Proteome of germinal vesicle-stage oocytes from wild-type, Nlrp5 heterozygous and Nlrp5-null mice

Germinal vesicle-stage oocytes were collected without hormonal stimulation from the ovaries of 3-week-old mice that were wild type, heterozygous or homozygous for a CRISPR-induced frameshift in Nlrp5. NLRP5 (also called MATER or NALP5) is a core part of the subcortical maternal complex (SCMC), an oocyte-specific cytoplasmic assembly that also contains OOEP, TLE6 and KHDC3. Females lacking Nlrp5 are infertile because their embryos arrest at about the two-cell stage. Het and null females were littermates, while wild-type females mostly came from the parental colony.

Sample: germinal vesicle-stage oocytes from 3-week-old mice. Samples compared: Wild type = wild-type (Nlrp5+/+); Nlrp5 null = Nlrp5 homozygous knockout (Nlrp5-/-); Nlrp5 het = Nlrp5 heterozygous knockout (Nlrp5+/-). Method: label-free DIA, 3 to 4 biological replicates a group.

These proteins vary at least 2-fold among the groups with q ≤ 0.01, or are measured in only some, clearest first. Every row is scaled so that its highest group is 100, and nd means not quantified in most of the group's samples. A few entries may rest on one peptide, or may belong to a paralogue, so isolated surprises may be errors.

NACHT, LRR and PYD domains-containing protein 5 (Nlrp5): Wild type = 100, Nlrp5 null = <1, Nlrp5 het = 75; Zinc finger BED domain-containing protein 3 (Zbed3): Wild type = 100, Nlrp5 null = 5, Nlrp5 het = 76; Oocyte-expressed protein homolog (Ooep): Wild type = 100, Nlrp5 null = 8, Nlrp5 het = 69; NACHT, LRR and PYD domains-containing protein 4B (Nlrp4b): Wild type = 100, Nlrp5 null = 18, Nlrp5 het = 72; Transducin-like enhancer protein 6 (Tle6): Wild type = 100, Nlrp5 null = 18, Nlrp5 het = 81; Heat shock 70 kDa protein 1B (Hspa1b/Hspa1a): Wild type = 19, Nlrp5 null = 100, Nlrp5 het = 27; KH domain-containing protein 3 (Khdc3): Wild type = 100, Nlrp5 null = 24, Nlrp5 het = 81; Multiple inositol polyphosphate phosphatase 1 (Minpp1): Wild type = 100, Nlrp5 null = 38, Nlrp5 het = 99; Proton-coupled zinc antiporter SLC30A2 (Slc30a2): Wild type = 28, Nlrp5 null = 100, Nlrp5 het = 34; Ribonuclease H2 subunit B (Rnaseh2b): Wild type = 100, Nlrp5 null = 19, Nlrp5 het = 90; Major facilitator superfamily domain-containing protein 10 (Mfsd10): Wild type = 100, Nlrp5 null = 28, Nlrp5 het = 75; Cytosolic Fe-S cluster assembly factor NUBP1 (Nubp1): Wild type = 100, Nlrp5 null = 20, Nlrp5 het = 95; Tumor protein 63 (Tp63): Wild type = 100, Nlrp5 null = 28, Nlrp5 het = 70; Mitotic checkpoint serine/threonine-protein kinase BUB1 beta (Bub1b): Wild type = 39, Nlrp5 null = 100, Nlrp5 het = 48; DNA (cytosine-5)-methyltransferase 3-like (Dnmt3l): Wild type = 100, Nlrp5 null = 25, Nlrp5 het = 56.
Thioredoxin domain-containing protein 12 (Txndc12): Wild type = 100, Nlrp5 null = 29, Nlrp5 het = 71; Ras-related protein Rab-15 (Rab15): Wild type = 100, Nlrp5 null = 32, Nlrp5 het = 23; Regucalcin (Rgn): Wild type = 100, Nlrp5 null = 34, Nlrp5 het = 100; Clathrin coat assembly protein AP180 (Snap91): Wild type = 35, Nlrp5 null = 100, Nlrp5 het = 38; NACHT, LRR and PYD domains-containing protein 4F (Nlrp4f): Wild type = 100, Nlrp5 null = 47, Nlrp5 het = 83; Peroxisomal membrane protein PEX16 (Pex16): Wild type = 84, Nlrp5 null = 34, Nlrp5 het = 100; Solute carrier family 28 member 3 (Slc28a3): Wild type = 40, Nlrp5 null = 100, Nlrp5 het = 47; DnaJ homolog subfamily A member 1 (Dnaja1): Wild type = 49, Nlrp5 null = 100, Nlrp5 het = 56; AMP deaminase 3 (Ampd3): Wild type = 40, Nlrp5 null = 100, Nlrp5 het = 50; Inactive 2'-5'-oligoadenylate synthase 1D (Oas1d): Wild type = 98, Nlrp5 null = 31, Nlrp5 het = 100; Neutral amino acid transporter B(0) (Slc1a5): Wild type = 100, Nlrp5 null = 34, Nlrp5 het = 86; Endoplasmic reticulum-Golgi intermediate compartment protein 1 (Ergic1): Wild type = 100, Nlrp5 null = 34, Nlrp5 het = 74; Heat shock protein 105 kDa (Hsph1): Wild type = 47, Nlrp5 null = 100, Nlrp5 het = 59; IQ calmodulin-binding motif-containing protein 1 (Iqcb1): Wild type = 51, Nlrp5 null = 100, Nlrp5 het = 43; Ig kappa chain V-V region HP R16.7 (P01644): Wild type = 100, Nlrp5 null = 51, Nlrp5 het = 45.
Receptor-interacting serine/threonine-protein kinase 2 (Ripk2): Wild type = 47, Nlrp5 null = 100, Nlrp5 het = 67; Acyl-protein thioesterase 2 (Lypla2): Wild type = 100, Nlrp5 null = 42, Nlrp5 het = 96; Translin-associated protein X (Tsnax): Wild type = 100, Nlrp5 null = 49, Nlrp5 het = 91; mRNA decay activator protein ZFP36L2 (Zfp36l2): Wild type = 47, Nlrp5 null = 100, Nlrp5 het = 55; Aldose reductase-related protein 2 (Akr1b8): Wild type = 88, Nlrp5 null = 46, Nlrp5 het = 100; 14-3-3 protein eta (Ywhah): Wild type = 100, Nlrp5 null = 50, Nlrp5 het = 67; Sortilin-related receptor (Sorl1): Wild type = 50, Nlrp5 null = 100, Nlrp5 het = 49.

NLRP5 is almost absent in null oocytes, and its SCMC partners OOEP, TLE6, KHDC3 and ZBED3 fall with it, along with the related NLRP4B and NLRP4F. Heterozygous oocytes mostly sit between the two groups. The de novo methylation cofactor DNMT3L drops to about a quarter of wild-type levels in nulls, while heat-shock chaperones HSPA1A/B, HSPH1 and DNAJA1 peak in nulls.